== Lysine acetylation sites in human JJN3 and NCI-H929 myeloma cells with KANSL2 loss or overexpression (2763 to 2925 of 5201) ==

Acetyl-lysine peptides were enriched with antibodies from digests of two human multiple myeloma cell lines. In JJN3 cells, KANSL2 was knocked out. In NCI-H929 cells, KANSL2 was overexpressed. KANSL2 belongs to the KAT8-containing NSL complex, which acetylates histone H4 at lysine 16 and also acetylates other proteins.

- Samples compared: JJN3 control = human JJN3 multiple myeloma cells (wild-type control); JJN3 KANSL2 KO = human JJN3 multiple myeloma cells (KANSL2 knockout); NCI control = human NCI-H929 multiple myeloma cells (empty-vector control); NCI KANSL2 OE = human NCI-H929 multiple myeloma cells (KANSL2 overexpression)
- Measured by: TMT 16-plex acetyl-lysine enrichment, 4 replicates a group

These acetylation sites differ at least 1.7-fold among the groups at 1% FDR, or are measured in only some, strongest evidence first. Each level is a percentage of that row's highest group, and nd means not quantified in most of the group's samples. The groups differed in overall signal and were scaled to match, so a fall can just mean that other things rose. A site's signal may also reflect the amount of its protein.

- GOT2 K82 Aspartate aminotransferase, mitochondrial [P00505]  JJN3 control = 86, JJN3 KANSL2 KO = 100, NCI control = 40, NCI KANSL2 OE = 39
- EZR K79 Ezrin [P15311]  JJN3 control = 50, JJN3 KANSL2 KO = 57, NCI control = 100, NCI KANSL2 OE = 84
- RPL37 K14 Large ribosomal subunit protein eL37 [P61927]  JJN3 control = 44, JJN3 KANSL2 KO = 46, NCI control = 100, NCI KANSL2 OE = 88
- BRD8 K174 Bromodomain-containing protein 8 [Q9H0E9]  JJN3 control = 70, JJN3 KANSL2 KO = 100, NCI control = 43, NCI KANSL2 OE = 60
- PHGDH K58 D-3-phosphoglycerate dehydrogenase [O43175]  JJN3 control = 96, JJN3 KANSL2 KO = 100, NCI control = 51, NCI KANSL2 OE = 51
- POLB K81 DNA polymerase beta [P06746]  JJN3 control = 89, JJN3 KANSL2 KO = 100, NCI control = 52, NCI KANSL2 OE = 52
- SLC3A2 K298 Amino acid transporter heavy chain SLC3A2 [P08195]  JJN3 control = 52, JJN3 KANSL2 KO = 45, NCI control = 100, NCI KANSL2 OE = 91
- STRBP K75 Spermatid perinuclear RNA-binding protein [Q96SI9]  JJN3 control = 47, JJN3 KANSL2 KO = 55, NCI control = 100, NCI KANSL2 OE = 90
- HARS1 K240 Histidine--tRNA ligase, cytoplasmic [P12081]  JJN3 control = 40, JJN3 KANSL2 KO = 43, NCI control = 94, NCI KANSL2 OE = 100
- LAP3 K176 Cytosol aminopeptidase [P28838]  JJN3 control = 49, JJN3 KANSL2 KO = 46, NCI control = 100, NCI KANSL2 OE = 99
- RPL4 K416 Large ribosomal subunit protein uL4 [P36578]  JJN3 control = 65, JJN3 KANSL2 KO = 100, NCI control = 42, NCI KANSL2 OE = 50
- RPS3 K10 Small ribosomal subunit protein uS3 [P23396]  JJN3 control = 47, JJN3 KANSL2 KO = 39, NCI control = 97, NCI KANSL2 OE = 100
- USP36 K6 Ubiquitin carboxyl-terminal hydrolase [Q9P275]  JJN3 control = 94, JJN3 KANSL2 KO = 100, NCI control = 47, NCI KANSL2 OE = 52
- DHX15 K25 ATP-dependent RNA helicase DHX15 [O43143]  JJN3 control = 79, JJN3 KANSL2 KO = 100, NCI control = 39, NCI KANSL2 OE = 41
- MPST K170 3-mercaptopyruvate sulfurtransferase [P25325]  JJN3 control = 52, JJN3 KANSL2 KO = 42, NCI control = 100, NCI KANSL2 OE = 89
- AHNAK K2993 Neuroblast differentiation-associated protein AHNAK [Q09666]  JJN3 control = 83, JJN3 KANSL2 KO = 100, NCI control = 45, NCI KANSL2 OE = 50
- HSPA4L/HSPH1 K272 Heat shock 70 kDa protein 4L [O95757]  JJN3 control = 95, JJN3 KANSL2 KO = 100, NCI control = 46, NCI KANSL2 OE = 47
- PPP2R1A K305 Serine/threonine-protein phosphatase 2A 65 kDa regulatory subunit A alpha isoform [P30153]  JJN3 control = 39, JJN3 KANSL2 KO = 29, NCI control = 100, NCI KANSL2 OE = 66
- MAGED2 K71 Melanoma-associated antigen D2 [Q9UNF1]  JJN3 control = 66, JJN3 KANSL2 KO = 49, NCI control = 92, NCI KANSL2 OE = 100
- RANGAP1 K26 Ran GTPase-activating protein 1 [P46060]  JJN3 control = 93, JJN3 KANSL2 KO = 100, NCI control = 48, NCI KANSL2 OE = 49
- HNRNPR/SYNCRIP K103 Heterogeneous nuclear ribonucleoprotein R [O43390]  JJN3 control = 91, JJN3 KANSL2 KO = 100, NCI control = 52, NCI KANSL2 OE = 52
- KMT2A K365 Histone-lysine N-methyltransferase 2A [Q03164]  JJN3 control = 75, JJN3 KANSL2 KO = 100, NCI control = 47, NCI KANSL2 OE = 43
- PFKP K156 ATP-dependent 6-phosphofructokinase, platelet type [Q01813]  JJN3 control = 49, JJN3 KANSL2 KO = 42, NCI control = 100, NCI KANSL2 OE = 82
- DOCK10 K834 Dedicator of cytokinesis protein 10 [Q96BY6]  JJN3 control = 99, JJN3 KANSL2 KO = 100, NCI control = 50, NCI KANSL2 OE = 52
- SETD1B K979 Histone-lysine N-methyltransferase SETD1B [Q9UPS6]  JJN3 control = 100, JJN3 KANSL2 KO = 91, NCI control = 53, NCI KANSL2 OE = 50
- HP1BP3 K365 Heterochromatin protein 1-binding protein 3 [Q5SSJ5]  JJN3 control = 51, JJN3 KANSL2 KO = 34, NCI control = 100, NCI KANSL2 OE = 98
- EEF1B2/EEF1D K186 Elongation factor 1-beta [P24534]  JJN3 control = 83, JJN3 KANSL2 KO = 100, NCI control = 52, NCI KANSL2 OE = 43
- ATAD3B K573 ATPase family AAA domain-containing protein 3B [Q5T9A4]  JJN3 control = 87, JJN3 KANSL2 KO = 46, NCI control = 84, NCI KANSL2 OE = 100
- IRF9 K81 Interferon regulatory factor 9 [H0YMB6]  JJN3 control = 39, JJN3 KANSL2 KO = 36, NCI control = 100, NCI KANSL2 OE = 90
- XPOT K634 Exportin-T [O43592]  JJN3 control = 53, JJN3 KANSL2 KO = 44, NCI control = 91, NCI KANSL2 OE = 100
- TFDP1 K126 Transcription factor Dp-1 [Q14186]  JJN3 control = 100, JJN3 KANSL2 KO = 86, NCI control = 48, NCI KANSL2 OE = 51
- GLRX3 K151 Glutaredoxin-3 [O76003]  JJN3 control = 100, JJN3 KANSL2 KO = 94, NCI control = 49, NCI KANSL2 OE = 34
- NOMO1 K762 Nodal modulator 1 [Q15155]  JJN3 control = 44, JJN3 KANSL2 KO = 42, NCI control = 95, NCI KANSL2 OE = 100
- MED13L K731 Mediator of RNA polymerase II transcription subunit 13-like [Q71F56]  JJN3 control = 64, JJN3 KANSL2 KO = 100, NCI control = 43, NCI KANSL2 OE = 38
- CREBBP K1042 CREB-binding protein [Q92793]  JJN3 control = 100, JJN3 KANSL2 KO = 99, NCI control = 55, NCI KANSL2 OE = 42
- PSMC5 K88 26S proteasome regulatory subunit 8 [P62195]  JJN3 control = 50, JJN3 KANSL2 KO = 51, NCI control = 94, NCI KANSL2 OE = 100
- PNPLA8 K233 Calcium-independent phospholipase A2-gamma [Q9NP80]  JJN3 control = 48, JJN3 KANSL2 KO = 41, NCI control = 91, NCI KANSL2 OE = 100
- COX17 K17 Cytochrome c oxidase copper chaperone [Q14061]  JJN3 control = 47, JJN3 KANSL2 KO = 50, NCI control = 87, NCI KANSL2 OE = 100
- RPS19 K23 Small ribosomal subunit protein eS19 [P39019]  JJN3 control = 47, JJN3 KANSL2 KO = 56, NCI control = 94, NCI KANSL2 OE = 100
- KPNA2 K108 Importin subunit alpha-1 [P52292]  JJN3 control = 90, JJN3 KANSL2 KO = 100, NCI control = 34, NCI KANSL2 OE = 42
- SDHA K550 Succinate dehydrogenase [ubiquinone] flavoprotein subunit, mitochondrial [P31040]  JJN3 control = 44, JJN3 KANSL2 KO = 55, NCI control = 100, NCI KANSL2 OE = 94
- TRAP1 K424 Heat shock protein 75 kDa, mitochondrial [Q12931]  JJN3 control = 79, JJN3 KANSL2 KO = 100, NCI control = 51, NCI KANSL2 OE = 42
- XRCC6 K461 X-ray repair cross-complementing protein 6 [P12956]  JJN3 control = 84, JJN3 KANSL2 KO = 100, NCI control = 53, NCI KANSL2 OE = 51
- RPL17 K27 60S ribosomal protein L17 [P18621]  JJN3 control = 34, JJN3 KANSL2 KO = 37, NCI control = 100, NCI KANSL2 OE = 95
- LACTB K297 Serine beta-lactamase-like protein LACTB, mitochondrial [P83111]  JJN3 control = 100, JJN3 KANSL2 KO = 100, NCI control = 47, NCI KANSL2 OE = 55
- GARS1 K506 Glycine--tRNA ligase [P41250]  JJN3 control = 47, JJN3 KANSL2 KO = 46, NCI control = 86, NCI KANSL2 OE = 100
- WDR1 K480 WD repeat-containing protein 1 [O75083]  JJN3 control = 53, JJN3 KANSL2 KO = 38, NCI control = 100, NCI KANSL2 OE = 86
- AFF4 K534 AF4/FMR2 family member 4 [Q9UHB7]  JJN3 control = 53, JJN3 KANSL2 KO = 47, NCI control = 94, NCI KANSL2 OE = 100
- UAP1 K519 UDP-N-acetylhexosamine pyrophosphorylase [Q16222]  JJN3 control = 45, JJN3 KANSL2 KO = 49, NCI control = 100, NCI KANSL2 OE = 94
- PHF6 K227 PHD finger protein 6 [Q8IWS0]  JJN3 control = 54, JJN3 KANSL2 KO = 45, NCI control = 92, NCI KANSL2 OE = 100
- KMT2C K3105 Histone-lysine N-methyltransferase 2C [Q8NEZ4]  JJN3 control = 80, JJN3 KANSL2 KO = 100, NCI control = 45, NCI KANSL2 OE = 48
- ZNF207 K350 BUB3-interacting and GLEBS motif-containing protein ZNF207 [O43670]  JJN3 control = 94, JJN3 KANSL2 KO = 100, NCI control = 50, NCI KANSL2 OE = 53
- PGK1 K106 Phosphoglycerate kinase 1 [P00558]  JJN3 control = 65, JJN3 KANSL2 KO = 48, NCI control = 100, NCI KANSL2 OE = 80
- GFM2 K520 Ribosome-releasing factor 2, mitochondrial [Q969S9]  JJN3 control = 63, JJN3 KANSL2 KO = 42, NCI control = 100, NCI KANSL2 OE = 97
- CPNE1 K190 Copine-1 [Q99829]  JJN3 control = 53, JJN3 KANSL2 KO = 38, NCI control = 100, NCI KANSL2 OE = 84
- LSM5 K31 U6 snRNA-associated Sm-like protein LSm5 [Q9Y4Y9]  JJN3 control = 100, JJN3 KANSL2 KO = 100, NCI control = 57, NCI KANSL2 OE = 50
- TUBA1A K60 Tubulin alpha-1A chain [Q71U36]  JJN3 control = 100, JJN3 KANSL2 KO = 58, NCI control = 55, NCI KANSL2 OE = 43
- MAVS K362 Mitochondrial antiviral-signaling protein [Q7Z434]  JJN3 control = 91, JJN3 KANSL2 KO = 100, NCI control = 52, NCI KANSL2 OE = 47
- EPRS1 K1009 Bifunctional glutamate/proline--tRNA ligase [P07814]  JJN3 control = 44, JJN3 KANSL2 KO = 51, NCI control = 100, NCI KANSL2 OE = 95
- RPL27 K59 Large ribosomal subunit protein eL27 [P61353]  JJN3 control = 51, JJN3 KANSL2 KO = 65, NCI control = 95, NCI KANSL2 OE = 100
- RAD50 K252 DNA repair protein RAD50 [Q92878]  JJN3 control = 58, JJN3 KANSL2 KO = 48, NCI control = 87, NCI KANSL2 OE = 100
- EIF5A K39 Eukaryotic translation initiation factor 5A [P63241]  JJN3 control = 51, JJN3 KANSL2 KO = 60, NCI control = 99, NCI KANSL2 OE = 100
- MYBBP1A K1247 Myb-binding protein 1A [Q9BQG0]  JJN3 control = 61, JJN3 KANSL2 KO = 100, NCI control = 41, NCI KANSL2 OE = 48
- NSUN4 K240 5-cytosine rRNA methyltransferase NSUN4 [Q96CB9]  JJN3 control = 92, JJN3 KANSL2 KO = 100, NCI control = 48, NCI KANSL2 OE = 53
- H2AX K128 Histone H2AX [P16104]  JJN3 control = 41, JJN3 KANSL2 KO = 48, NCI control = 100, NCI KANSL2 OE = 99
- DDX3X K50 ATP-dependent RNA helicase DDX3X [O00571]  JJN3 control = 100, JJN3 KANSL2 KO = 77, NCI control = 45, NCI KANSL2 OE = 55
- SMARCA5 K440 SWI/SNF-related matrix-associated actin-dependent regulator of chromatin subfamily A member 5 [O60264]  JJN3 control = 100, JJN3 KANSL2 KO = 97, NCI control = 47, NCI KANSL2 OE = 51
- BAZ1A K1277 Bromodomain adjacent to zinc finger domain protein 1A [Q9NRL2]  JJN3 control = 100, JJN3 KANSL2 KO = 80, NCI control = 40, NCI KANSL2 OE = 46
- TCP1 K400 T-complex protein 1 subunit alpha [P17987]  JJN3 control = 100, JJN3 KANSL2 KO = 100, NCI control = 53, NCI KANSL2 OE = 52
- ERCC4 K260 DNA repair endonuclease XPF [Q92889]  JJN3 control = 100, JJN3 KANSL2 KO = 84, NCI control = 51, NCI KANSL2 OE = 46
- EZH1 K39 Histone-lysine N-methyltransferase EZH1 [Q92800]  JJN3 control = 86, JJN3 KANSL2 KO = 100, NCI control = 53, NCI KANSL2 OE = 42
- ZNF292 K901 Zinc finger protein 292 [O60281]  JJN3 control = 100, JJN3 KANSL2 KO = 75, NCI control = 47, NCI KANSL2 OE = 44
- PYGL K29 Alpha-1,4 glucan phosphorylase [P06737]  JJN3 control = 100, JJN3 KANSL2 KO = 37, NCI control = 61, NCI KANSL2 OE = 68
- SBF1 K1771 Myotubularin-related protein 5 [O95248]  JJN3 control = 43, JJN3 KANSL2 KO = 47, NCI control = 73, NCI KANSL2 OE = 100
- RPL13 K209 Large ribosomal subunit protein eL13 [P26373]  JJN3 control = 43, JJN3 KANSL2 KO = 42, NCI control = 93, NCI KANSL2 OE = 100
- SMC1A K887 Structural maintenance of chromosomes protein 1A [Q14683]  JJN3 control = 47, JJN3 KANSL2 KO = 36, NCI control = 100, NCI KANSL2 OE = 96
- CCNT1 K390 Cyclin-T1 [O60563]  JJN3 control = 50, JJN3 KANSL2 KO = 100, NCI control = 49, NCI KANSL2 OE = 77
- CLINT1 K200 Clathrin interactor 1 [Q14677]  JJN3 control = 91, JJN3 KANSL2 KO = 100, NCI control = 46, NCI KANSL2 OE = 53
- THOC2 K1284 THO complex subunit 2 [Q8NI27]  JJN3 control = 59, JJN3 KANSL2 KO = 44, NCI control = 99, NCI KANSL2 OE = 100
- PDHB K68 Pyruvate dehydrogenase E1 component subunit beta, mitochondrial [P11177]  JJN3 control = 89, JJN3 KANSL2 KO = 100, NCI control = 50, NCI KANSL2 OE = 42
- APEX1 K197 DNA repair nuclease/redox regulator APEX1 [P27695]  JJN3 control = 48, JJN3 KANSL2 KO = 52, NCI control = 100, NCI KANSL2 OE = 85
- STIP1 K284 Stress-induced-phosphoprotein 1 [P31948]  JJN3 control = 40, JJN3 KANSL2 KO = 39, NCI control = 100, NCI KANSL2 OE = 90
- LONP1 K298 Lon protease homolog, mitochondrial [P36776]  JJN3 control = 49, JJN3 KANSL2 KO = 54, NCI control = 100, NCI KANSL2 OE = 78
- ZNF622 K153 Cytoplasmic 60S subunit biogenesis factor ZNF622 [Q969S3]  JJN3 control = 69, JJN3 KANSL2 KO = 100, NCI control = 51, NCI KANSL2 OE = 41
- TAF9 K5 Transcription initiation factor TFIID subunit 9 [Q16594]  JJN3 control = 49, JJN3 KANSL2 KO = 47, NCI control = 95, NCI KANSL2 OE = 100
- PCBP1 K115 Poly(rC)-binding protein 1 [Q15365]  JJN3 control = 50, JJN3 KANSL2 KO = 41, NCI control = 90, NCI KANSL2 OE = 100
- ANXA2 K169 Annexin A2 [P07355]  JJN3 control = 83, JJN3 KANSL2 KO = 100, NCI control = 61, NCI KANSL2 OE = 52
- DDX5 K388 Probable ATP-dependent RNA helicase DDX5 [P17844]  JJN3 control = 52, JJN3 KANSL2 KO = 42, NCI control = 100, NCI KANSL2 OE = 89
- OGT K991 UDP-N-acetylglucosamine--peptide N-acetylglucosaminyltransferase 110 kDa subunit [O15294]  JJN3 control = 46, JJN3 KANSL2 KO = 47, NCI control = 80, NCI KANSL2 OE = 100
- RPUSD2 K304 Pseudouridylate synthase RPUSD2 [Q8IZ73]  JJN3 control = 100, JJN3 KANSL2 KO = 85, NCI control = 44, NCI KANSL2 OE = 55
- PARP1 K192 Poly [ADP-ribose] polymerase 1 [P09874]  JJN3 control = 47, JJN3 KANSL2 KO = 47, NCI control = 100, NCI KANSL2 OE = 91
- HSPA4L K528 Heat shock 70 kDa protein 4L [O95757]  JJN3 control = 87, JJN3 KANSL2 KO = 100, NCI control = 49, NCI KANSL2 OE = 34
- EIF4E K119 Eukaryotic translation initiation factor 4E [P06730]  JJN3 control = 87, JJN3 KANSL2 KO = 100, NCI control = 62, NCI KANSL2 OE = 50
- PPP6R3 K816 Serine/threonine-protein phosphatase 6 regulatory subunit 3 [Q5H9R7]  JJN3 control = 100, JJN3 KANSL2 KO = 94, NCI control = 48, NCI KANSL2 OE = 62
- ARID1B K1987 AT-rich interactive domain-containing protein 1B [Q8NFD5]  JJN3 control = 51, JJN3 KANSL2 KO = 55, NCI control = 100, NCI KANSL2 OE = 93
- CCT8 K326 T-complex protein 1 subunit theta [P50990]  JJN3 control = 100, JJN3 KANSL2 KO = 96, NCI control = 51, NCI KANSL2 OE = 50
- HMGN2 K82 Non-histone chromosomal protein HMG-17 [P05204]  JJN3 control = 94, JJN3 KANSL2 KO = 100, NCI control = 57, NCI KANSL2 OE = 50
- RSF1 K1390 Remodeling and spacing factor 1 [Q96T23]  JJN3 control = 100, JJN3 KANSL2 KO = 99, NCI control = 53, NCI KANSL2 OE = 51
- RDX K162 Radixin [P35241]  JJN3 control = 48, JJN3 KANSL2 KO = 44, NCI control = 100, NCI KANSL2 OE = 67
- RPS4X K71 Small ribosomal subunit protein eS4, X isoform [P62701]  JJN3 control = 47, JJN3 KANSL2 KO = 44, NCI control = 95, NCI KANSL2 OE = 100
- AP3B1 K922 AP-3 complex subunit beta-1 [O00203]  JJN3 control = 56, JJN3 KANSL2 KO = 48, NCI control = 99, NCI KANSL2 OE = 100
- PMPCA K299 Mitochondrial-processing peptidase subunit alpha [Q10713]  JJN3 control = 55, JJN3 KANSL2 KO = 41, NCI control = 98, NCI KANSL2 OE = 100
- GLDC K842 Glycine dehydrogenase (decarboxylating), mitochondrial [P23378]  JJN3 control = 100, JJN3 KANSL2 KO = 89, NCI control = 51, NCI KANSL2 OE = 43
- EPRS1 K435 Bifunctional glutamate/proline--tRNA ligase [P07814]  JJN3 control = 59, JJN3 KANSL2 KO = 49, NCI control = 90, NCI KANSL2 OE = 100
- NSRP1 K210 Nuclear speckle splicing regulatory protein 1 [Q9H0G5]  JJN3 control = 100, JJN3 KANSL2 KO = 94, NCI control = 47, NCI KANSL2 OE = 60
- SLC25A33 K84 Solute carrier family 25 member 33 [Q9BSK2]  JJN3 control = 49, JJN3 KANSL2 KO = 46, NCI control = 93, NCI KANSL2 OE = 100
- PSMC6 K42 26S protease regulatory subunit 10B [P62333]  JJN3 control = 48, JJN3 KANSL2 KO = 40, NCI control = 93, NCI KANSL2 OE = 100
- RPL5 K241 Large ribosomal subunit protein uL18 [P46777]  JJN3 control = 37, JJN3 KANSL2 KO = 40, NCI control = 92, NCI KANSL2 OE = 100
- MAP1B K629 Microtubule-associated protein 1B [P46821]  JJN3 control = 26, JJN3 KANSL2 KO = 28, NCI control = 91, NCI KANSL2 OE = 100
- YARS1 K231 Tyrosine--tRNA ligase, cytoplasmic [P54577]  JJN3 control = 49, JJN3 KANSL2 KO = 46, NCI control = 100, NCI KANSL2 OE = 91
- RPL6 K124 Large ribosomal subunit protein eL6 [Q02878]  JJN3 control = 47, JJN3 KANSL2 KO = 42, NCI control = 98, NCI KANSL2 OE = 100
- NOP2 K797 28S rRNA (cytosine(4447)-C(5))-methyltransferase [P46087]  JJN3 control = 61, JJN3 KANSL2 KO = 100, NCI control = 43, NCI KANSL2 OE = 53
- TAF3 K370 Transcription initiation factor TFIID subunit 3 [Q5VWG9]  JJN3 control = 100, JJN3 KANSL2 KO = 97, NCI control = 49, NCI KANSL2 OE = 57
- FTSJ3 K793 pre-rRNA 2'-O-ribose RNA methyltransferase FTSJ3 [Q8IY81]  JJN3 control = 43, JJN3 KANSL2 KO = 58, NCI control = 88, NCI KANSL2 OE = 100
- SACM1L K45 Phosphatidylinositide phosphatase SAC1 [Q9NTJ5]  JJN3 control = 92, JJN3 KANSL2 KO = 100, NCI control = 50, NCI KANSL2 OE = 50
- SAFB2 K616 Scaffold attachment factor B2 [Q14151]  JJN3 control = 96, JJN3 KANSL2 KO = 100, NCI control = 60, NCI KANSL2 OE = 52
- SDHA K179 Succinate dehydrogenase [ubiquinone] flavoprotein subunit, mitochondrial [P31040]  JJN3 control = 56, JJN3 KANSL2 KO = 51, NCI control = 100, NCI KANSL2 OE = 100
- HMGN2 K64 Non-histone chromosomal protein HMG-17 [P05204]  JJN3 control = 84, JJN3 KANSL2 KO = 100, NCI control = 54, NCI KANSL2 OE = 46
- SEPHS1 K341 Selenide, water dikinase 1 [P49903]  JJN3 control = 49, JJN3 KANSL2 KO = 58, NCI control = 100, NCI KANSL2 OE = 91
- BRWD1 K1973 Bromodomain and WD repeat-containing protein 1 [Q9NSI6]  JJN3 control = 100, JJN3 KANSL2 KO = 87, NCI control = 50, NCI KANSL2 OE = 64
- HMGN1 K31 Non-histone chromosomal protein HMG-14 [P05114]  JJN3 control = 100, JJN3 KANSL2 KO = 79, NCI control = 48, NCI KANSL2 OE = 44
- TSEN34 K123 tRNA-splicing endonuclease subunit Sen34 [Q9BSV6]  JJN3 control = 72, JJN3 KANSL2 KO = 100, NCI control = 49, NCI KANSL2 OE = 55
- RPL12 K54 Large ribosomal subunit protein uL11 [P30050]  JJN3 control = 41, JJN3 KANSL2 KO = 39, NCI control = 93, NCI KANSL2 OE = 100
- RSF1 K833 Remodeling and spacing factor 1 [Q96T23]  JJN3 control = 84, JJN3 KANSL2 KO = 100, NCI control = 44, NCI KANSL2 OE = 42
- WARS1 K153 Tryptophan--tRNA ligase, cytoplasmic [P23381]  JJN3 control = 53, JJN3 KANSL2 KO = 46, NCI control = 100, NCI KANSL2 OE = 95
- MACROD1 K148 O-acetyl-ADP-ribose deacetylase MACROD1 [Q9BQ69]  JJN3 control = 100, JJN3 KANSL2 KO = 93, NCI control = 54, NCI KANSL2 OE = 40
- CLTB K149 Clathrin light chain B [P09497]  JJN3 control = 44, JJN3 KANSL2 KO = 50, NCI control = 100, NCI KANSL2 OE = 81
- UBE3A K112 Ubiquitin-protein ligase E3A [Q05086]  JJN3 control = 53, JJN3 KANSL2 KO = 30, NCI control = 93, NCI KANSL2 OE = 100
- BOD1L1 K378 Biorientation of chromosomes in cell division protein 1-like 1 [Q8NFC6]  JJN3 control = 100, JJN3 KANSL2 KO = 81, NCI control = 45, NCI KANSL2 OE = 54
- SLTM K140 SAFB-like transcription modulator [Q9NWH9]  JJN3 control = 76, JJN3 KANSL2 KO = 100, NCI control = 62, NCI KANSL2 OE = 36
- TOMM5 K17 Mitochondrial import receptor subunit TOM5 homolog [Q8N4H5]  JJN3 control = 58, JJN3 KANSL2 KO = 47, NCI control = 100, NCI KANSL2 OE = 97
- IL16 K873 Pro-interleukin-16 [Q14005]  JJN3 control = 86, JJN3 KANSL2 KO = 100, NCI control = 50, NCI KANSL2 OE = 47
- GNE K193 Bifunctional UDP-N-acetylglucosamine 2-epimerase/N-acetylmannosamine kinase [Q9Y223]  JJN3 control = 63, JJN3 KANSL2 KO = 47, NCI control = 100, NCI KANSL2 OE = 94
- DYNC1LI1 K428 Cytoplasmic dynein 1 light intermediate chain 1 [Q9Y6G9]  JJN3 control = 100, JJN3 KANSL2 KO = 81, NCI control = 56, NCI KANSL2 OE = 48
- BNIP1 K70 Vesicle transport protein SEC20 [Q12981]  JJN3 control = 56, JJN3 KANSL2 KO = 43, NCI control = 100, NCI KANSL2 OE = 84
- THOC5 K7 THO complex subunit 5 [Q13769]  JJN3 control = 95, JJN3 KANSL2 KO = 100, NCI control = 49, NCI KANSL2 OE = 49
- RAD50 K175 DNA repair protein RAD50 [Q92878]  JJN3 control = 44, JJN3 KANSL2 KO = 42, NCI control = 95, NCI KANSL2 OE = 100
- CARS1 K148 Cysteine--tRNA ligase, cytoplasmic [P49589]  JJN3 control = 35, JJN3 KANSL2 KO = 40, NCI control = 100, NCI KANSL2 OE = 92
- VCPIP1 K764 Deubiquitinating protein VCPIP1 [Q96JH7]  JJN3 control = 100, JJN3 KANSL2 KO = 81, NCI control = 35, NCI KANSL2 OE = 47
- NDUFA4 K55 Cytochrome c oxidase subunit NDUFA4 [O00483]  JJN3 control = 44, JJN3 KANSL2 KO = 41, NCI control = 87, NCI KANSL2 OE = 100
- GSTK1 K169 Glutathione S-transferase kappa 1 [Q9Y2Q3]  JJN3 control = 46, JJN3 KANSL2 KO = 52, NCI control = 100, NCI KANSL2 OE = 95
- KAT7 K277 Histone acetyltransferase KAT7 [O95251]  JJN3 control = 53, JJN3 KANSL2 KO = 55, NCI control = 97, NCI KANSL2 OE = 100
- MRPL32 K132 Large ribosomal subunit protein bL32m [Q9BYC8]  JJN3 control = 53, JJN3 KANSL2 KO = 41, NCI control = 86, NCI KANSL2 OE = 100
- AHNAK K1360 Neuroblast differentiation-associated protein AHNAK [Q09666]  JJN3 control = 85, JJN3 KANSL2 KO = 100, NCI control = 59, NCI KANSL2 OE = 51
- TRIP4 K261 Activating signal cointegrator 1 [Q15650]  JJN3 control = 65, JJN3 KANSL2 KO = 41, NCI control = 93, NCI KANSL2 OE = 100
- RSF1 K320 Remodeling and spacing factor 1 [Q96T23]  JJN3 control = 97, JJN3 KANSL2 KO = 100, NCI control = 55, NCI KANSL2 OE = 50
- SF3B2 K182 Splicing factor 3B subunit 2 [Q13435]  JJN3 control = 44, JJN3 KANSL2 KO = 55, NCI control = 100, NCI KANSL2 OE = 99
- ACTN4 K518 Alpha-actinin-4 [O43707]  JJN3 control = 51, JJN3 KANSL2 KO = 54, NCI control = 100, NCI KANSL2 OE = 89
- TGFBI K563 Transforming growth factor-beta-induced protein ig-h3 [Q15582]  JJN3 control = 49, JJN3 KANSL2 KO = 44, NCI control = 91, NCI KANSL2 OE = 100
- THUMPD1 K294 THUMP domain-containing protein 1 [Q9NXG2]  JJN3 control = 100, JJN3 KANSL2 KO = 92, NCI control = 54, NCI KANSL2 OE = 50
- PRRC2C K2097 Protein PRRC2C [Q9Y520]  JJN3 control = 87, JJN3 KANSL2 KO = 100, NCI control = 41, NCI KANSL2 OE = 49
- LRIF1 K543 Ligand-dependent nuclear receptor-interacting factor 1 [Q5T3J3]  JJN3 control = 100, JJN3 KANSL2 KO = 70, NCI control = 33, NCI KANSL2 OE = 25
- BRD7 K71 Bromodomain-containing protein 7 [Q9NPI1]  JJN3 control = 60, JJN3 KANSL2 KO = 45, NCI control = 84, NCI KANSL2 OE = 100
- CAPZA2/CAPZA1 K278 F-actin-capping protein subunit alpha-2 [P47755]  JJN3 control = 91, JJN3 KANSL2 KO = 100, NCI control = 52, NCI KANSL2 OE = 53
- AFF1 K603 AF4/FMR2 family member 1 [P51825]  JJN3 control = 91, JJN3 KANSL2 KO = 100, NCI control = 50, NCI KANSL2 OE = 44
- ANAPC7 K73 Anaphase-promoting complex subunit 7 [Q9UJX3]  JJN3 control = 100, JJN3 KANSL2 KO = 83, NCI control = 45, NCI KANSL2 OE = 59
- DCUN1D5 K120 DCN1-like protein 5 [Q9BTE7]  JJN3 control = 38, JJN3 KANSL2 KO = 37, NCI control = 97, NCI KANSL2 OE = 100
- GCDH K334 Glutaryl-CoA dehydrogenase, mitochondrial [Q92947]  JJN3 control = 59, JJN3 KANSL2 KO = 50, NCI control = 100, NCI KANSL2 OE = 91
- CHMP4B K114 Charged multivesicular body protein 4b [Q9H444]  JJN3 control = 91, JJN3 KANSL2 KO = 100, NCI control = 48, NCI KANSL2 OE = 62
- ZNF646 K1191 Zinc finger protein 646 [O15015]  JJN3 control = 100, JJN3 KANSL2 KO = 89, NCI control = 45, NCI KANSL2 OE = 47
- RANBP1 K68 Ran-specific GTPase-activating protein [P43487]  JJN3 control = 54, JJN3 KANSL2 KO = 35, NCI control = 100, NCI KANSL2 OE = 94
- IARS K885 Isoleucine--tRNA ligase, cytoplasmic [A0A804HJN6]  JJN3 control = 47, JJN3 KANSL2 KO = 43, NCI control = 100, NCI KANSL2 OE = 99
- NUSAP1 K411 Nucleolar and spindle-associated protein 1 [Q9BXS6]  JJN3 control = 85, JJN3 KANSL2 KO = 100, NCI control = 41, NCI KANSL2 OE = 56